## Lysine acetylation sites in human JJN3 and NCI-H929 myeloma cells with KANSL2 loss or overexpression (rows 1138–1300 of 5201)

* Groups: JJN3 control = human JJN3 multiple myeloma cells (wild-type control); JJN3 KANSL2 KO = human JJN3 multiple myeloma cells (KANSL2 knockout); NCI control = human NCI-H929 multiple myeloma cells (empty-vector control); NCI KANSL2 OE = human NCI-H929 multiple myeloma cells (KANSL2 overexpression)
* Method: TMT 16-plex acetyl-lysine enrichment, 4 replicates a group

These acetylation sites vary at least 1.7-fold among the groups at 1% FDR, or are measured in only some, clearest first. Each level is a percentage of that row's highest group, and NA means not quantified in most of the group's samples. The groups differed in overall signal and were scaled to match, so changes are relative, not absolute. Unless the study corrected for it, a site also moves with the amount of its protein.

gene	residue	accession	description	JJN3 control	JJN3 KANSL2 KO	NCI control	NCI KANSL2 OE
HMGB3	K155	O15347	High mobility group protein B3	36	33	95	100
ACTN4	K108	O43707	Alpha-actinin-4	33	41	100	99
YTHDC1	K58	Q96MU7	YTH domain-containing protein 1	100	96	36	38
PHB2	K250	Q99623	Prohibitin-2	37	33	89	100
RAD50	K832	Q92878	DNA repair protein RAD50	41	27	100	86
GOT2	K73	P00505	Aspartate aminotransferase, mitochondrial	96	100	35	35
SUMO2	K11	P61956	Small ubiquitin-related modifier 2	70	100	40	43
CALU	K75	O43852	Calumenin	49	34	95	100
STMN1	K9	P16949	Stathmin	100	50	39	34
ARID3A	K461	Q99856	AT-rich interactive domain-containing protein 3A	28	39	94	100
MT2A	K56	P02795	Metallothionein-2	100	29	34	38
NANS	K55	Q9NR45	N-acetylneuraminate-9-phosphate synthase	32	38	100	97
PRDX2	K26	P32119	Peroxiredoxin-2	28	24	100	96
MX1	K259	P20591	Interferon-induced GTP-binding protein Mx1	10	10	90	100
LYAR	K247	Q9NX58	Cell growth-regulating nucleolar protein	74	100	45	37
RSL1D1	K395	O76021	Ribosomal L1 domain-containing protein 1	84	100	35	31
CPSF7	K154	Q8N684	Cleavage and polyadenylation specificity factor subunit 7	98	100	38	37
SPR	K230	P35270	Sepiapterin reductase	44	34	94	100
DKC1	K61	O60832	H/ACA ribonucleoprotein complex subunit DKC1	40	39	98	100
SMARCA4/SMARCA2	K461	P51532	SWI/SNF-related matrix-associated actin-dependent regulator of chromatin subfamily A member 4	50	100	28	29
KIF21A	K1063	Q7Z4S6	Kinesin-like protein KIF21A	100	96	27	27
LONP1	K374	P36776	Lon protease homolog, mitochondrial	39	39	100	87
GFPT1	K529	Q06210	Glutamine--fructose-6-phosphate aminotransferase [isomerizing] 1	40	38	96	100
ADAR	K669	P55265	Double-stranded RNA-specific adenosine deaminase	43	39	96	100
EIF2AK3	K622	Q9NZJ5	Eukaryotic translation initiation factor 2-alpha kinase 3	39	33	84	100
MDH1	K236	P40925	Malate dehydrogenase, cytoplasmic	31	40	100	86
CA5B	K249	Q9Y2D0	Carbonic anhydrase 5B, mitochondrial	41	32	100	75
LLPH	K61	Q9BRT6	Protein LLP homolog	65	30	100	98
CBX8	K240	Q9HC52	Chromobox protein homolog 8	99	100	39	35
DPYD	K315	Q12882	Dihydropyrimidine dehydrogenase [NADP(+)]	100	70	38	33
MMUT	K606	P22033	Methylmalonyl-CoA mutase, mitochondrial	100	89	33	37
F13A1	K622	P00488	Coagulation factor XIII A chain	100	32	67	72
NPM1	K150	P06748	Nucleophosmin	66	100	34	31
EPS15	K788	P42566	Epidermal growth factor receptor substrate 15	89	100	36	43
UCHL1	K123	P09936	Ubiquitin carboxyl-terminal hydrolase isozyme L1	35	27	87	100
ESCO1	K747	Q5FWF5	N-acetyltransferase ESCO1	100	94	38	39
SRPRA	K129	P08240	Signal recognition particle receptor subunit alpha	39	28	100	87
RPS3	K141	P23396	Small ribosomal subunit protein uS3	38	16	99	100
EZR	K327	P15311	Ezrin	23	22	100	80
PRPF40A	K385	O75400	Pre-mRNA-processing factor 40 homolog A	94	100	35	37
KMT2B	K926	Q9UMN6	Histone-lysine N-methyltransferase 2B	70	100	20	33
LMNA	K316	P02545	Prelamin-A/C	31	33	100	71
GOT2	K363	P00505	Aspartate aminotransferase, mitochondrial	95	100	33	27
SH3GLB2	K123	Q9NR46	Endophilin-B2	29	33	100	98
DRAP1	K106	Q14919	Dr1-associated corepressor	81	100	36	28
NCL	K95	P19338	Nucleolin	68	100	36	37
BAG4	K444	O95429	BAG family molecular chaperone regulator 4	91	100	39	38
CARMIL1	K1275	Q5VZK9	F-actin-uncapping protein LRRC16A	92	100	29	33
AGPAT3	K147	Q9NRZ7	1-acyl-sn-glycerol-3-phosphate acyltransferase gamma	94	100	35	35
SSRP1	K542	Q08945	FACT complex subunit SSRP1	100	81	32	34
HADH	K301	Q16836	Hydroxyacyl-coenzyme A dehydrogenase, mitochondrial	46	31	100	86
ATXN1L	K624	P0C7T5	Ataxin-1-like	100	51	28	27
PIK3R4	K951	Q99570	Phosphoinositide 3-kinase regulatory subunit 4	100	97	44	40
TOX4	K207	O94842	TOX high mobility group box family member 4	85	100	37	37
ACOT1	K340	Q86TX2	Acyl-coenzyme A thioesterase 1	43	26	100	93
APOBEC3G	K249	Q9HC16	DNA dC->dU-editing enzyme APOBEC-3G	100	84	38	28
VIM	K292	P08670	Vimentin	36	39	100	84
FANCD2	K22	Q9BXW9	Fanconi anemia group D2 protein	100	68	33	42
CEBPZ	K412	Q03701	CCAAT/enhancer-binding protein zeta	89	100	38	33
CXXC1	K250	Q9P0U4	CXXC-type zinc finger protein 1	100	76	40	34
MRPS23	K26	Q9Y3D9	Small ribosomal subunit protein mS23	87	100	39	38
THRAP3	K558	Q9Y2W1	Thyroid hormone receptor-associated protein 3	59	100	37	35
KRT8/VIM/DES	K393	P05787	Keratin, type II cytoskeletal 8	32	39	100	82
NARS2	K300	Q96I59	Asparaginyl-tRNA synthetase	87	100	42	38
ARFRP1	K157	Q13795	ADP-ribosylation factor-related protein 1	38	26	88	100
PRKD2	K178	Q9BZL6	Serine/threonine-protein kinase D2	29	24	100	84
UAP1	K407	Q16222	UDP-N-acetylhexosamine pyrophosphorylase	25	28	86	100
ADAR	K1196	P55265	Double-stranded RNA-specific adenosine deaminase	35	39	97	100
RPS8	K139	P62241	Small ribosomal subunit protein eS8	31	29	94	100
UBA52	K93	P62987	Ubiquitin-ribosomal protein eL40 fusion protein	28	20	91	100
LRPPRC	K617	P42704	Leucine-rich PPR motif-containing protein, mitochondrial	36	33	99	100
PRPF3	K205	O43395	U4/U6 small nuclear ribonucleoprotein Prp3	100	66	16	44
MORF4L1	K135	Q9UBU8	Mortality factor 4-like protein 1	87	100	35	37
FASN	K528	P49327	Fatty acid synthase	100	99	30	36
BAG6	K1049	P46379	Large proline-rich protein BAG6	86	100	32	43
ATF6	K176	P18850	Cyclic AMP-dependent transcription factor ATF-6 alpha	98	100	42	36
NIPBL	K802	Q6KC79	Nipped-B-like protein	100	86	37	38
MAP4	K476	P27816	Microtubule-associated protein 4	100	55	26	25
LMNA	K233	P02545	Prelamin-A/C	34	47	100	94
EEA1	K1138	Q15075	Early endosome antigen 1	68	100	49	21
KIF22	K400	Q14807	Kinesin-like protein	99	100	37	45
CLIC4	K106	Q9Y696	Chloride intracellular channel protein 4	40	33	100	100
RPL14	K103	P50914	Large ribosomal subunit protein eL14	29	34	86	100
PIAS2	K452	O75928	E3 SUMO-protein ligase PIAS2	81	100	37	33
MRM3	K169	Q9HC36	rRNA methyltransferase 3, mitochondrial	89	100	33	36
RPL27A	K110	P46776	Large ribosomal subunit protein uL15	36	24	81	100
EEF2	K594	P13639	Elongation factor 2	22	25	100	93
ZNF609	K1319	O15014	Zinc finger protein 609	74	100	37	47
RANGAP1	K524	P46060	Ran GTPase-activating protein 1	81	100	32	32
KRR1	K121	Q13601	KRR1 small subunit processome component homolog	39	34	100	97
PCNP	K64	Q8WW12	PEST proteolytic signal-containing nuclear protein	79	100	36	29
H2BC14	K6	Q99879	Histone H2B type 1-M	43	40	100	99
KMT2A	K1133	Q03164	Histone-lysine N-methyltransferase 2A	100	99	42	46
PRDX1	K35	Q06830	Peroxiredoxin-1	76	100	33	45
MKI67	K1126	P46013	Proliferation marker protein Ki-67	32	29	97	100
EWSR1	K644	Q01844	RNA-binding protein EWS	54	100	34	33
IARS2	K810	Q9NSE4	Isoleucine--tRNA ligase, mitochondrial	38	27	100	92
UBE2N	K92	P61088	Ubiquitin-conjugating enzyme E2 N	82	100	39	38
PDIA4	K211	P13667	Protein disulfide-isomerase A4	34	33	100	91
UGGT1	K1538	Q9NYU2	UDP-glucose:glycoprotein glucosyltransferase 1	32	24	100	92
HSP90AB1	K649	P08238	Heat shock protein HSP 90-beta	100	83	40	29
SPCS2	K40	Q15005	Signal peptidase complex subunit 2	41	41	100	93
SPTAN1	K2205	Q13813	Spectrin alpha chain, non-erythrocytic 1	30	31	100	100
WARS1	K465	P23381	Tryptophan--tRNA ligase, cytoplasmic	31	39	100	77
BICRAL	K616	Q6AI39	BRD4-interacting chromatin-remodeling complex-associated protein-like	85	100	36	29
EIF4EBP1	K69	Q13541	Eukaryotic translation initiation factor 4E-binding protein 1	45	38	100	95
RPN1	K187	P04843	Dolichyl-diphosphooligosaccharide--protein glycosyltransferase subunit 1	38	35	92	100
PACSIN1	K157	Q9BY11	Protein kinase C and casein kinase substrate in neurons protein 1	45	40	100	96
AIMP1	K33	Q12904	Aminoacyl tRNA synthase complex-interacting multifunctional protein 1	82	100	34	36
SRP14	K95	P37108	Signal recognition particle 14 kDa protein	29	29	100	89
CYB5R3	K115	P00387	NADH-cytochrome b5 reductase 3	55	34	93	100
ALDH4A1	K402	P30038	Delta-1-pyrroline-5-carboxylate dehydrogenase, mitochondrial	35	26	100	87
PEX11B	K118	O96011	Peroxisomal membrane protein 11B	35	29	100	90
UBE2E2	K48	Q96LR5	Ubiquitin-conjugating enzyme E2 E2	93	100	35	44
HNRNPDL	K216	O14979	Heterogeneous nuclear ribonucleoprotein D-like	78	100	39	41
PSMB2	K169	P49721	Proteasome subunit beta type-2	37	42	97	100
ECH1	K77	Q13011	Delta(3,5)-Delta(2,4)-dienoyl-CoA isomerase, mitochondrial	93	100	40	34
HTATSF1	K465	O43719	17S U2 SnRNP complex component HTATSF1	38	38	98	100
CREBBP	K1216	Q92793	CREB-binding protein	100	93	30	26
GTF2F1	K335	P35269	General transcription factor IIF subunit 1	36	38	100	84
SLC25A5/SLC25A4/SLC25A6	K92	P05141	ADP/ATP translocase 2	39	34	94	100
GAR1	K165	Q9NY12	H/ACA ribonucleoprotein complex subunit 1	30	31	100	96
SLTM	K803	Q9NWH9	SAFB-like transcription modulator	70	100	39	36
ALDH5A1	K365	P51649	Succinate-semialdehyde dehydrogenase, mitochondrial	42	37	100	88
OGFOD1	K4	Q8N543	Prolyl 3-hydroxylase OGFOD1	100	81	38	32
EZR	K60	P15311	Ezrin	35	44	98	100
BAZ1A	K1327	Q9NRL2	Bromodomain adjacent to zinc finger domain protein 1A	90	100	32	36
TOP2A	K1196	P11388	DNA topoisomerase 2-alpha	100	94	30	37
KHDRBS1	K432	Q07666	KH domain-containing, RNA-binding, signal transduction-associated protein 1	88	100	33	37
HMGB1/SP100	K65	P09429	High mobility group protein B1	31	37	100	89
ALDH9A1	K347	P49189	4-trimethylaminobutyraldehyde dehydrogenase	40	36	100	77
PRDX2	K29	P32119	Peroxiredoxin-2	30	34	86	100
RPL13	K88	P26373	Large ribosomal subunit protein eL13	29	22	92	100
MAPKAPK2	K89	P49137	MAP kinase-activated protein kinase 2	39	36	99	100
TRIM33	K796	Q9UPN9	E3 ubiquitin-protein ligase TRIM33	42	100	32	31
FARSB	K492	Q9NSD9	Phenylalanine--tRNA ligase beta subunit	40	28	89	100
LMNA	K457	P02545	Prelamin-A/C	36	39	100	91
HSDL2	K87	Q6YN16	Hydroxysteroid dehydrogenase-like protein 2	100	90	40	37
TET2	K53	Q6N021	Methylcytosine dioxygenase TET2	74	100	35	29
GALNT2	K103	Q10471	Polypeptide N-acetylgalactosaminyltransferase 2	44	29	100	96
EEF1G	K147	P26641	Elongation factor 1-gamma	72	100	27	34
RPL35A	K73	P18077	Large ribosomal subunit protein eL33	32	24	94	100
ZFAND1	K129	Q8TCF1	AN1-type zinc finger protein 1	100	79	40	45
RPS15	K7	P62841	40S ribosomal protein S15	29	24	96	100
AHCY	K405	P23526	Adenosylhomocysteinase	43	35	100	100
TOP2A	K1283	P11388	DNA topoisomerase 2-alpha	96	100	38	42
RPS15A	K71	P62244	Small ribosomal subunit protein uS8	25	26	93	100
SAP30	K91	O75446	Histone deacetylase complex subunit SAP30	46	100	23	20
PSMB1	K73	P20618	Proteasome subunit beta type-1	24	21	97	100
FAM50A	K82	Q14320	Protein FAM50A	34	35	96	100
BAZ1B	K181	Q9UIG0	Tyrosine-protein kinase BAZ1B	35	23	83	100
ANP32E	K113	Q9BTT0	Acidic leucine-rich nuclear phosphoprotein 32 family member E	44	38	100	91
LACTB	K252	P83111	Serine beta-lactamase-like protein LACTB, mitochondrial	41	30	96	100
POLD3	K292	Q15054	DNA polymerase delta subunit 3	100	85	38	40
RPA1	K163	P27694	Replication protein A 70 kDa DNA-binding subunit	100	80	34	41
MAP4	K1060	P27816	Microtubule-associated protein 4	100	81	41	40
VPS13D	K3524	Q5THJ4	Intermembrane lipid transfer protein VPS13D	100	84	40	39
MARS1	K436	P56192	Methionine--tRNA ligase, cytoplasmic	37	41	84	100
ID3	K30	Q02535	DNA-binding protein inhibitor ID-3	31	33	85	100
TAF15	K268	Q92804	TATA-binding protein-associated factor 2N	78	100	44	41
KCTD18	K369	Q6PI47	BTB/POZ domain-containing protein KCTD18	36	31	69	100
CACNA2D4	K542	Q7Z3S7	Voltage-dependent calcium channel subunit alpha-2/delta-4	NA	100	17	16
PPP2R1A/PPP2R1B	K542	P30153	Serine/threonine-protein phosphatase 2A 65 kDa regulatory subunit A alpha isoform	42	34	100	96